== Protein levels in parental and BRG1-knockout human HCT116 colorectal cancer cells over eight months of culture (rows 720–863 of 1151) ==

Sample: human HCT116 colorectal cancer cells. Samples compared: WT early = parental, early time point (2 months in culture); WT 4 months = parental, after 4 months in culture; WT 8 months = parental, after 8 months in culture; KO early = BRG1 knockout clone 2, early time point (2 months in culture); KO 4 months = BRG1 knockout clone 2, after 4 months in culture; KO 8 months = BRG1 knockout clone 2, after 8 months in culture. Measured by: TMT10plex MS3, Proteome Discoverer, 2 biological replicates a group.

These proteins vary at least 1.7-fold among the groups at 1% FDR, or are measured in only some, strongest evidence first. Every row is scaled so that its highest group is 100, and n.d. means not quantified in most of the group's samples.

CSTB (Cystatin-B) [P04080]: WT early = 57, WT 4 months = 60, WT 8 months = 68, KO early = 99, KO 4 months = 96, KO 8 months = 100; PYGL (Glycogen phosphorylase, liver form) [P06737]: WT early = 89, WT 4 months = 89, WT 8 months = 98, KO early = 100, KO 4 months = 72, KO 8 months = 55; RBP7 (Retinoid-binding protein 7) [Q96R05]: WT early = 55, WT 4 months = 63, WT 8 months = 66, KO early = 86, KO 4 months = 82, KO 8 months = 100; RRBP1 (Ribosome-binding protein 1) [Q9P2E9]: WT early = 62, WT 4 months = 59, WT 8 months = 55, KO early = 100, KO 4 months = 80, KO 8 months = 68; PIR (Pirin) [O00625]: WT early = 57, WT 4 months = 57, WT 8 months = 63, KO early = 94, KO 4 months = 82, KO 8 months = 100; ITGA3 (Integrin alpha-3) [P26006]: WT early = 76, WT 4 months = 70, WT 8 months = 65, KO early = 100, KO 4 months = 74, KO 8 months = 54; ZKSCAN1 (Zinc finger protein with KRAB and SCAN domains 1) [P17029]: WT early = 100, WT 4 months = 98, WT 8 months = 100, KO early = 98, KO 4 months = 70, KO 8 months = 56; JUP (Junction plakoglobin) [P14923]: WT early = 100, WT 4 months = 92, WT 8 months = 90, KO early = 55, KO 4 months = 83, KO 8 months = 90; DECR1 (2,4-dienoyl-CoA reductase [(3E)-enoyl-CoA-producing], mitochondrial) [Q16698]: WT early = 55, WT 4 months = 57, WT 8 months = 62, KO early = 100, KO 4 months = 81, KO 8 months = 65; STK4 (Serine/threonine-protein kinase 4) [Q13043]: WT early = 61, WT 4 months = 57, WT 8 months = 58, KO early = 100, KO 4 months = 91, KO 8 months = 91; ATAD3B (ATPase family AAA domain-containing protein 3B) [Q5T9A4]: WT early = 85, WT 4 months = 90, WT 8 months = 100, KO early = 57, KO 4 months = 60, KO 8 months = 57; ECI1 (Enoyl-CoA delta isomerase 1, mitochondrial) [P42126]: WT early = 85, WT 4 months = 77, WT 8 months = 54, KO early = 100, KO 4 months = 77, KO 8 months = 68; RECQL (ATP-dependent DNA helicase Q1) [P46063]: WT early = 62, WT 4 months = 59, WT 8 months = 57, KO early = 100, KO 4 months = 93, KO 8 months = 89; TRPM4 (Transient receptor potential cation channel subfamily M member 4) [Q8TD43]: WT early = 58, WT 4 months = 51, WT 8 months = 52, KO early = 100, KO 4 months = 84, KO 8 months = 76; SLC1A5 (Neutral amino acid transporter B(0)) [Q15758]: WT early = 99, WT 4 months = 100, WT 8 months = 83, KO early = 54, KO 4 months = 66, KO 8 months = 65; OCIAD2 (OCIA domain-containing protein 2) [Q56VL3]: WT early = 56, WT 4 months = 56, WT 8 months = 59, KO early = 100, KO 4 months = 74, KO 8 months = 58; SLC44A2 (Choline transporter-like protein 2) [Q8IWA5]: WT early = 98, WT 4 months = 100, WT 8 months = 98, KO early = 55, KO 4 months = 74, KO 8 months = 58; EPS8L1 (Epidermal growth factor receptor kinase substrate 8-like protein 1) [Q8TE68]: WT early = 100, WT 4 months = 89, WT 8 months = 90, KO early = 39, KO 4 months = 90, KO 8 months = 65; JUNB (Transcription factor JunB) [P17275]: WT early = 83, WT 4 months = 96, WT 8 months = 100, KO early = 51, KO 4 months = 53, KO 8 months = 50; CLIC4 (Chloride intracellular channel protein 4) [Q9Y696]: WT early = 57, WT 4 months = 57, WT 8 months = 54, KO early = 100, KO 4 months = 73, KO 8 months = 75; APP (Amyloid-beta precursor protein) [P05067]: WT early = 65, WT 4 months = 65, WT 8 months = 57, KO early = 98, KO 4 months = 94, KO 8 months = 100; MCMBP (Mini-chromosome maintenance complex-binding protein) [Q9BTE3]: WT early = 100, WT 4 months = 99, WT 8 months = 98, KO early = 57, KO 4 months = 66, KO 8 months = 65; OSTM1 (Osteopetrosis-associated transmembrane protein 1) [Q86WC4]: WT early = 50, WT 4 months = 48, WT 8 months = 45, KO early = 100, KO 4 months = 95, KO 8 months = 95; CMBL (Carboxymethylenebutenolidase homolog) [Q96DG6]: WT early = 59, WT 4 months = 56, WT 8 months = 61, KO early = 100, KO 4 months = 85, KO 8 months = 81; GAS2L1 (GAS2-like protein 1) [Q99501]: WT early = 54, WT 4 months = 47, WT 8 months = 46, KO early = 100, KO 4 months = 89, KO 8 months = 84; HABP4 (Intracellular hyaluronan-binding protein 4) [Q5JVS0]: WT early = 59, WT 4 months = 56, WT 8 months = 54, KO early = 100, KO 4 months = 74, KO 8 months = 67; GNL3 (Guanine nucleotide-binding protein-like 3) [Q9BVP2]: WT early = 88, WT 4 months = 90, WT 8 months = 100, KO early = 57, KO 4 months = 58, KO 8 months = 61; PINX1 (PIN2/TERF1-interacting telomerase inhibitor 1) [Q96BK5]: WT early = 84, WT 4 months = 93, WT 8 months = 100, KO early = 56, KO 4 months = 61, KO 8 months = 65; EPHX2 (Bifunctional epoxide hydrolase 2) [P34913]: WT early = 62, WT 4 months = 64, WT 8 months = 45, KO early = 100, KO 4 months = 70, KO 8 months = 64; SYNE2 (Nesprin-2) [Q8WXH0]: WT early = 63, WT 4 months = 63, WT 8 months = 55, KO early = 100, KO 4 months = 78, KO 8 months = 65.
GUSB (Beta-glucuronidase) [P08236]: WT early = 56, WT 4 months = 57, WT 8 months = 62, KO early = 100, KO 4 months = 84, KO 8 months = 73; PHLDA2 (Pleckstrin homology-like domain family A member 2) [Q53GA4]: WT early = 99, WT 4 months = 100, WT 8 months = 84, KO early = 51, KO 4 months = 68, KO 8 months = 73; LIMCH1 (LIM and calponin homology domains-containing protein 1) [Q9UPQ0]: WT early = 68, WT 4 months = 37, WT 8 months = 49, KO early = 100, KO 4 months = 98, KO 8 months = 92; FASTKD2 (FAST kinase domain-containing protein 2, mitochondrial) [Q9NYY8]: WT early = 82, WT 4 months = 89, WT 8 months = 100, KO early = 57, KO 4 months = 57, KO 8 months = 62; PARVA (Alpha-parvin) [Q9NVD7]: WT early = 68, WT 4 months = 62, WT 8 months = 58, KO early = 96, KO 4 months = 100, KO 8 months = 96; SORT1 (Sortilin) [Q99523]: WT early = 60, WT 4 months = 61, WT 8 months = 53, KO early = 53, KO 4 months = 62, KO 8 months = 100; DHCR24 (Delta(24)-sterol reductase) [Q15392]: WT early = 100, WT 4 months = 90, WT 8 months = 94, KO early = 56, KO 4 months = 74, KO 8 months = 96; CA13 (Carbonic anhydrase 13) [Q8N1Q1]: WT early = 58, WT 4 months = 61, WT 8 months = 65, KO early = 52, KO 4 months = 74, KO 8 months = 100; SLC35F2 (Solute carrier family 35 member F2) [Q8IXU6]: WT early = 91, WT 4 months = 91, WT 8 months = 100, KO early = 51, KO 4 months = 60, KO 8 months = 73; ESF1 (ESF1 homolog) [Q9H501]: WT early = 87, WT 4 months = 93, WT 8 months = 100, KO early = 57, KO 4 months = 60, KO 8 months = 67; SLC38A1 (Sodium-coupled neutral amino acid symporter 1) [Q9H2H9]: WT early = 98, WT 4 months = 100, WT 8 months = 91, KO early = 56, KO 4 months = 58, KO 8 months = 55; NUCKS1 (Nuclear ubiquitous casein and cyclin-dependent kinase substrate 1) [Q9H1E3]: WT early = 56, WT 4 months = 56, WT 8 months = 62, KO early = 100, KO 4 months = 70, KO 8 months = 57; EIF4A2 (Eukaryotic initiation factor 4A-II) [Q14240]: WT early = 69, WT 4 months = 77, WT 8 months = 100, KO early = 97, KO 4 months = 57, KO 8 months = 59; PC (Pyruvate carboxylase, mitochondrial) [P11498]: WT early = 66, WT 4 months = 62, WT 8 months = 56, KO early = 100, KO 4 months = 88, KO 8 months = 91; TLN2 (Talin-2) [Q9Y4G6]: WT early = 52, WT 4 months = 57, WT 8 months = 47, KO early = 100, KO 4 months = 75, KO 8 months = 68; TMOD2 (Tropomodulin-2) [Q9NZR1]: WT early = 50, WT 4 months = 46, WT 8 months = 46, KO early = 100, KO 4 months = 95, KO 8 months = 74; MRPL17 (Large ribosomal subunit protein bL17m) [Q9NRX2]: WT early = 88, WT 4 months = 89, WT 8 months = 100, KO early = 55, KO 4 months = 85, KO 8 months = 84; H3C1 (Histone H3.1) [P68431]: WT early = 97, WT 4 months = 100, WT 8 months = 84, KO early = 67, KO 4 months = 58, KO 8 months = 53; RANBP6 (Ran-binding protein 6) [O60518]: WT early = 56, WT 4 months = 62, WT 8 months = 62, KO early = 100, KO 4 months = 94, KO 8 months = 93; UBASH3B (Ubiquitin-associated and SH3 domain-containing protein B) [Q8TF42]: WT early = 72, WT 4 months = 60, WT 8 months = 53, KO early = 100, KO 4 months = 82, KO 8 months = 83; JUN (Transcription factor Jun) [P05412]: WT early = 40, WT 4 months = 63, WT 8 months = 35, KO early = 91, KO 4 months = 94, KO 8 months = 100; ADA (Adenosine deaminase) [P00813]: WT early = 52, WT 4 months = 59, WT 8 months = 68, KO early = 100, KO 4 months = 88, KO 8 months = 100; IP6K1 (Inositol hexakisphosphate kinase 1) [Q92551]: WT early = 68, WT 4 months = 80, WT 8 months = 100, KO early = 51, KO 4 months = 62, KO 8 months = 54; RNMT (mRNA cap guanine-N(7) methyltransferase) [O43148]: WT early = 66, WT 4 months = 72, WT 8 months = 88, KO early = 56, KO 4 months = 76, KO 8 months = 100; CPS1 (Carbamoyl-phosphate synthase [ammonia], mitochondrial) [P31327]: WT early = 62, WT 4 months = 57, WT 8 months = 57, KO early = 100, KO 4 months = 77, KO 8 months = 79; VAT1 (Synaptic vesicle membrane protein VAT-1 homolog) [Q99536]: WT early = 47, WT 4 months = 42, WT 8 months = 42, KO early = 100, KO 4 months = 54, KO 8 months = 60; ARG2 (Arginase-2, mitochondrial) [P78540]: WT early = 35, WT 4 months = 43, WT 8 months = 59, KO early = 52, KO 4 months = 57, KO 8 months = 100; CTPS1 (CTP synthase 1) [P17812]: WT early = 57, WT 4 months = 59, WT 8 months = 59, KO early = 76, KO 4 months = 77, KO 8 months = 100; POLR3H (DNA-directed RNA polymerase III subunit RPC8) [Q9Y535]: WT early = 90, WT 4 months = 94, WT 8 months = 100, KO early = 51, KO 4 months = 68, KO 8 months = 71; HDGFL2 (Hepatoma-derived growth factor-related protein 2) [Q7Z4V5]: WT early = 58, WT 4 months = 59, WT 8 months = 57, KO early = 100, KO 4 months = 82, KO 8 months = 78.
TMCO3 (Transmembrane and coiled-coil domain-containing protein 3) [Q6UWJ1]: WT early = 58, WT 4 months = 59, WT 8 months = 48, KO early = 100, KO 4 months = 92, KO 8 months = 91; FDXR (NADPH:adrenodoxin oxidoreductase, mitochondrial) [P22570]: WT early = 55, WT 4 months = 53, WT 8 months = 61, KO early = 100, KO 4 months = 76, KO 8 months = 63; ZNF385A (Zinc finger protein 385A) [Q96PM9]: WT early = 100, WT 4 months = 85, WT 8 months = 65, KO early = 53, KO 4 months = 57, KO 8 months = 58; ERMP1 (Endoplasmic reticulum metallopeptidase 1) [Q7Z2K6]: WT early = 100, WT 4 months = 96, WT 8 months = 89, KO early = 56, KO 4 months = 73, KO 8 months = 73; SEC22B (Vesicle-trafficking protein SEC22b) [O75396]: WT early = 66, WT 4 months = 61, WT 8 months = 58, KO early = 100, KO 4 months = 91, KO 8 months = 91; PXDN (Peroxidasin homolog) [Q92626]: WT early = 38, WT 4 months = 48, WT 8 months = 50, KO early = 91, KO 4 months = 100, KO 8 months = 79; GGT1 (Glutathione hydrolase 1 proenzyme) [P19440]: WT early = 100, WT 4 months = 65, WT 8 months = 35, KO early = 97, KO 4 months = 90, KO 8 months = 82; RFFL (E3 ubiquitin-protein ligase rififylin) [Q8WZ73]: WT early = 98, WT 4 months = 97, WT 8 months = 100, KO early = 56, KO 4 months = 64, KO 8 months = 62; BRD3 (Bromodomain-containing protein 3) [Q15059]: WT early = 45, WT 4 months = 86, WT 8 months = 100, KO early = 52, KO 4 months = 42, KO 8 months = 41; SDHAF4 (Succinate dehydrogenase assembly factor 4, mitochondrial) [Q5VUM1]: WT early = 50, WT 4 months = 55, WT 8 months = 59, KO early = 100, KO 4 months = 64, KO 8 months = 39; DDX24 (ATP-dependent RNA helicase DDX24) [Q9GZR7]: WT early = 82, WT 4 months = 88, WT 8 months = 100, KO early = 63, KO 4 months = 58, KO 8 months = 58; RBFA (Putative ribosome-binding factor A, mitochondrial) [Q8N0V3]: WT early = 56, WT 4 months = 61, WT 8 months = 62, KO early = 65, KO 4 months = 74, KO 8 months = 100; MGMT (Methylated-DNA--protein-cysteine methyltransferase) [P16455]: WT early = 82, WT 4 months = 69, WT 8 months = 52, KO early = 100, KO 4 months = 86, KO 8 months = 71; YES1 (Tyrosine-protein kinase Yes) [P07947]: WT early = 62, WT 4 months = 61, WT 8 months = 57, KO early = 59, KO 4 months = 83, KO 8 months = 100; MPP1 (55 kDa erythrocyte membrane protein) [Q00013]: WT early = 61, WT 4 months = 60, WT 8 months = 55, KO early = 71, KO 4 months = 83, KO 8 months = 100; UQCRQ (Cytochrome b-c1 complex subunit 8) [O14949]: WT early = 76, WT 4 months = 68, WT 8 months = 85, KO early = 57, KO 4 months = 95, KO 8 months = 100; VPS4B (Vacuolar protein sorting-associated protein 4B) [O75351]: WT early = 65, WT 4 months = 62, WT 8 months = 57, KO early = 59, KO 4 months = 84, KO 8 months = 100; GNG12 (Guanine nucleotide-binding protein G(I)/G(S)/G(O) subunit gamma-12) [Q9UBI6]: WT early = 59, WT 4 months = 61, WT 8 months = 57, KO early = 100, KO 4 months = 80, KO 8 months = 79; FBXL8 (F-box/LRR-repeat protein 8) [Q96CD0]: WT early = 39, WT 4 months = 55, WT 8 months = 40, KO early = 100, KO 4 months = 72, KO 8 months = 59; COL12A1 (Collagen alpha-1(XII) chain) [Q99715]: WT early = 62, WT 4 months = 56, WT 8 months = 48, KO early = 66, KO 4 months = 72, KO 8 months = 100; BCCIP (BRCA2 and CDKN1A-interacting protein) [Q9P287]: WT early = 85, WT 4 months = 86, WT 8 months = 100, KO early = 57, KO 4 months = 64, KO 8 months = 70; PHPT1 (14 kDa phosphohistidine phosphatase) [Q9NRX4]: WT early = 64, WT 4 months = 58, WT 8 months = 57, KO early = 100, KO 4 months = 78, KO 8 months = 77; MARCKS (Myristoylated alanine-rich C-kinase substrate) [P29966]: WT early = 61, WT 4 months = 61, WT 8 months = 61, KO early = 100, KO 4 months = 70, KO 8 months = 52; DHPS (Deoxyhypusine synthase) [P49366]: WT early = 67, WT 4 months = 62, WT 8 months = 57, KO early = 86, KO 4 months = 84, KO 8 months = 100; WARS2 (Tryptophan--tRNA ligase, mitochondrial) [Q9UGM6]: WT early = 69, WT 4 months = 59, WT 8 months = 65, KO early = 100, KO 4 months = 50, KO 8 months = 42; PKN1 (Serine/threonine-protein kinase N1) [Q16512]: WT early = 100, WT 4 months = 98, WT 8 months = 87, KO early = 67, KO 4 months = 68, KO 8 months = 58; TGFB1 (Transforming growth factor beta-1 proprotein) [P01137]: WT early = 53, WT 4 months = 50, WT 8 months = 49, KO early = 72, KO 4 months = 84, KO 8 months = 100; SELENOM (Selenoprotein M) [Q8WWX9]: WT early = 50, WT 4 months = 49, WT 8 months = 45, KO early = 100, KO 4 months = 69, KO 8 months = 65; GGPS1 (Geranylgeranyl pyrophosphate synthase) [O95749]: WT early = 51, WT 4 months = 53, WT 8 months = 61, KO early = 100, KO 4 months = 87, KO 8 months = 90; TWSG1 (Twisted gastrulation protein homolog 1) [Q9GZX9]: WT early = 94, WT 4 months = 100, WT 8 months = 100, KO early = 52, KO 4 months = 79, KO 8 months = 100.
NT5C (5'(3')-deoxyribonucleotidase, cytosolic type) [Q8TCD5]: WT early = 100, WT 4 months = 100, WT 8 months = 99, KO early = 61, KO 4 months = 57, KO 8 months = 56; YBEY (Endoribonuclease YbeY) [P58557]: WT early = 60, WT 4 months = 56, WT 8 months = 57, KO early = 93, KO 4 months = 98, KO 8 months = 100; BCKDHB (2-oxoisovalerate dehydrogenase subunit beta, mitochondrial) [P21953]: WT early = 62, WT 4 months = 57, WT 8 months = 49, KO early = 100, KO 4 months = 79, KO 8 months = 71; PHF21A (PHD finger protein 21A) [Q96BD5]: WT early = 49, WT 4 months = 49, WT 8 months = 48, KO early = 100, KO 4 months = 68, KO 8 months = 65; P4HA1 (Prolyl 4-hydroxylase subunit alpha-1) [P13674]: WT early = 59, WT 4 months = 57, WT 8 months = 61, KO early = 74, KO 4 months = 81, KO 8 months = 100; FHIT (Bis(5'-adenosyl)-triphosphatase) [P49789]: WT early = 91, WT 4 months = 94, WT 8 months = 100, KO early = 71, KO 4 months = 58, KO 8 months = 54; DDX49 (Probable ATP-dependent RNA helicase DDX49) [Q9Y6V7]: WT early = 85, WT 4 months = 93, WT 8 months = 100, KO early = 55, KO 4 months = 58, KO 8 months = 66; RTTN (Rotatin) [Q86VV8]: WT early = 64, WT 4 months = 65, WT 8 months = 64, KO early = 46, KO 4 months = 68, KO 8 months = 100; LSS (Lanosterol synthase) [P48449]: WT early = 68, WT 4 months = 58, WT 8 months = 56, KO early = 100, KO 4 months = 99, KO 8 months = 99; IPPK (Inositol-pentakisphosphate 2-kinase) [Q9H8X2]: WT early = 97, WT 4 months = 100, WT 8 months = 99, KO early = 46, KO 4 months = 60, KO 8 months = 61; PCBD1 (Pterin-4-alpha-carbinolamine dehydratase) [P61457]: WT early = 100, WT 4 months = 99, WT 8 months = 92, KO early = 71, KO 4 months = 66, KO 8 months = 55; HIBADH (3-hydroxyisobutyrate dehydrogenase, mitochondrial) [P31937]: WT early = 52, WT 4 months = 51, WT 8 months = 51, KO early = 100, KO 4 months = 71, KO 8 months = 59; SCD5 (Stearoyl-CoA desaturase 5) [Q86SK9]: WT early = 64, WT 4 months = 55, WT 8 months = 55, KO early = 100, KO 4 months = 84, KO 8 months = 100; TMEM131L (Transmembrane protein 131-like) [A2VDJ0]: WT early = 83, WT 4 months = 91, WT 8 months = 91, KO early = 47, KO 4 months = 69, KO 8 months = 100; SDSL (Serine dehydratase-like) [Q96GA7]: WT early = 57, WT 4 months = 60, WT 8 months = 61, KO early = 100, KO 4 months = 88, KO 8 months = 78; SUMO3 (Small ubiquitin-related modifier 3) [P55854]: WT early = 77, WT 4 months = 83, WT 8 months = 100, KO early = 91, KO 4 months = 65, KO 8 months = 56; NAGA (Alpha-N-acetylgalactosaminidase) [P17050]: WT early = 52, WT 4 months = 58, WT 8 months = 49, KO early = 100, KO 4 months = 68, KO 8 months = 66; FOSL1 (Fos-related antigen 1) [P15407]: WT early = 90, WT 4 months = 100, WT 8 months = 91, KO early = 52, KO 4 months = 56, KO 8 months = 54; EPDR1 (Mammalian ependymin-related protein 1) [Q9UM22]: WT early = 51, WT 4 months = 52, WT 8 months = 40, KO early = 100, KO 4 months = 85, KO 8 months = 89; TFRC (Transferrin receptor protein 1) [P02786]: WT early = 96, WT 4 months = 100, WT 8 months = 92, KO early = 52, KO 4 months = 58, KO 8 months = 60; SLC20A2 (Sodium-dependent phosphate transporter 2) [Q08357]: WT early = 91, WT 4 months = 100, WT 8 months = 83, KO early = 54, KO 4 months = 62, KO 8 months = 64; ZFP36L1 (mRNA decay activator protein ZFP36L1) [Q07352]: WT early = 78, WT 4 months = 89, WT 8 months = 100, KO early = 86, KO 4 months = 61, KO 8 months = 42; DDT (D-dopachrome decarboxylase) [P30046]: WT early = 67, WT 4 months = 66, WT 8 months = 57, KO early = 100, KO 4 months = 84, KO 8 months = 77; AFF1 (AF4/FMR2 family member 1) [P51825]: WT early = 92, WT 4 months = 100, WT 8 months = 91, KO early = 41, KO 4 months = 60, KO 8 months = 69; NME3 (Nucleoside diphosphate kinase 3) [Q13232]: WT early = 56, WT 4 months = 53, WT 8 months = 57, KO early = 100, KO 4 months = 74, KO 8 months = 67; RFX5 (DNA-binding protein RFX5) [P48382]: WT early = 53, WT 4 months = 53, WT 8 months = 49, KO early = 100, KO 4 months = 78, KO 8 months = 77; TKFC (Triokinase/FMN cyclase) [Q3LXA3]: WT early = 100, WT 4 months = 90, WT 8 months = 84, KO early = 96, KO 4 months = 75, KO 8 months = 57; RBPMS (RNA-binding protein with multiple splicing) [Q93062]: WT early = 82, WT 4 months = 92, WT 8 months = 91, KO early = 45, KO 4 months = 71, KO 8 months = 100; CXADR (Coxsackievirus and adenovirus receptor) [P78310]: WT early = 53, WT 4 months = 59, WT 8 months = 64, KO early = 68, KO 4 months = 89, KO 8 months = 100; METTL2B (tRNA N(3)-cytidine methyltransferase METTL2B) [Q6P1Q9]: WT early = 98, WT 4 months = 98, WT 8 months = 100, KO early = 57, KO 4 months = 69, KO 8 months = 75.
MT2A (Metallothionein-2) [P02795]: WT early = 54, WT 4 months = 64, WT 8 months = 50, KO early = 100, KO 4 months = 66, KO 8 months = 41; HDDC3 (Guanosine-3',5'-bis(diphosphate) 3'-pyrophosphohydrolase MESH1) [Q8N4P3]: WT early = 100, WT 4 months = 85, WT 8 months = 93, KO early = 46, KO 4 months = 53, KO 8 months = 47; PARD3 (Partitioning defective 3 homolog) [Q8TEW0]: WT early = 100, WT 4 months = 89, WT 8 months = 56, KO early = 81, KO 4 months = 84, KO 8 months = 80; NFATC2 (Nuclear factor of activated T-cells, cytoplasmic 2) [Q13469]: WT early = 69, WT 4 months = 59, WT 8 months = 50, KO early = 83, KO 4 months = 100, KO 8 months = 85; IDI1 (Isopentenyl-diphosphate Delta-isomerase 1) [Q13907]: WT early = 86, WT 4 months = 86, WT 8 months = 100, KO early = 51, KO 4 months = 60, KO 8 months = 65; NLRP2 (NACHT, LRR and PYD domains-containing protein 2) [Q9NX02]: WT early = 93, WT 4 months = 91, WT 8 months = 100, KO early = 57, KO 4 months = 78, KO 8 months = 79; CACNA2D2 (Voltage-dependent calcium channel subunit alpha-2/delta-2) [Q9NY47]: WT early = 50, WT 4 months = 44, WT 8 months = 41, KO early = 100, KO 4 months = 76, KO 8 months = 81; CDCA7 (Cell division cycle-associated protein 7) [Q9BWT1]: WT early = 100, WT 4 months = 98, WT 8 months = 93, KO early = 46, KO 4 months = 48, KO 8 months = 54; RAB3B (Ras-related protein Rab-3B) [P20337]: WT early = 58, WT 4 months = 53, WT 8 months = 57, KO early = 46, KO 4 months = 74, KO 8 months = 100; ACOX3 (Peroxisomal acyl-coenzyme A oxidase 3) [O15254]: WT early = 55, WT 4 months = 57, WT 8 months = 57, KO early = 100, KO 4 months = 84, KO 8 months = 81; TRIM5 (Tripartite motif-containing protein 5) [Q9C035]: WT early = 66, WT 4 months = 62, WT 8 months = 57, KO early = 93, KO 4 months = 96, KO 8 months = 100; S100A3 (Protein S100-A3) [P33764]: WT early = 100, WT 4 months = 70, WT 8 months = 56, KO early = 87, KO 4 months = 90, KO 8 months = 50; GALK1 (Galactokinase) [P51570]: WT early = 54, WT 4 months = 56, WT 8 months = 61, KO early = 100, KO 4 months = 80, KO 8 months = 80; HEXIM1 (Protein HEXIM1) [O94992]: WT early = 63, WT 4 months = 61, WT 8 months = 52, KO early = 100, KO 4 months = 78, KO 8 months = 77; FN1 (Fibronectin) [P02751]: WT early = 30, WT 4 months = 40, WT 8 months = 47, KO early = 100, KO 4 months = 90, KO 8 months = 58; ABLIM3 (Actin-binding LIM protein 3) [O94929]: WT early = 76, WT 4 months = 55, WT 8 months = 36, KO early = 100, KO 4 months = 70, KO 8 months = 70; UQCRB (Cytochrome b-c1 complex subunit 7) [P14927]: WT early = 76, WT 4 months = 72, WT 8 months = 88, KO early = 53, KO 4 months = 100, KO 8 months = 100; MELTF (Melanotransferrin) [P08582]: WT early = 60, WT 4 months = 55, WT 8 months = 50, KO early = 100, KO 4 months = 79, KO 8 months = 67; ARID3B (AT-rich interactive domain-containing protein 3B) [Q8IVW6]: WT early = 42, WT 4 months = 50, WT 8 months = 52, KO early = 64, KO 4 months = 77, KO 8 months = 100; CTH (Cystathionine gamma-lyase) [P32929]: WT early = 66, WT 4 months = 76, WT 8 months = 100, KO early = 63, KO 4 months = 52, KO 8 months = 76; PHF1 (PHD finger protein 1) [O43189]: WT early = 61, WT 4 months = 57, WT 8 months = 48, KO early = 100, KO 4 months = 84, KO 8 months = 85; MAPK13 (Mitogen-activated protein kinase 13) [O15264]: WT early = 92, WT 4 months = 97, WT 8 months = 100, KO early = 55, KO 4 months = 75, KO 8 months = 71; GALNT4 (Polypeptide N-acetylgalactosaminyltransferase 4) [Q8N4A0]: WT early = 42, WT 4 months = 41, WT 8 months = 42, KO early = 100, KO 4 months = 92, KO 8 months = 81; PTMS (Parathymosin) [P20962]: WT early = 64, WT 4 months = 58, WT 8 months = 56, KO early = 100, KO 4 months = 83, KO 8 months = 75.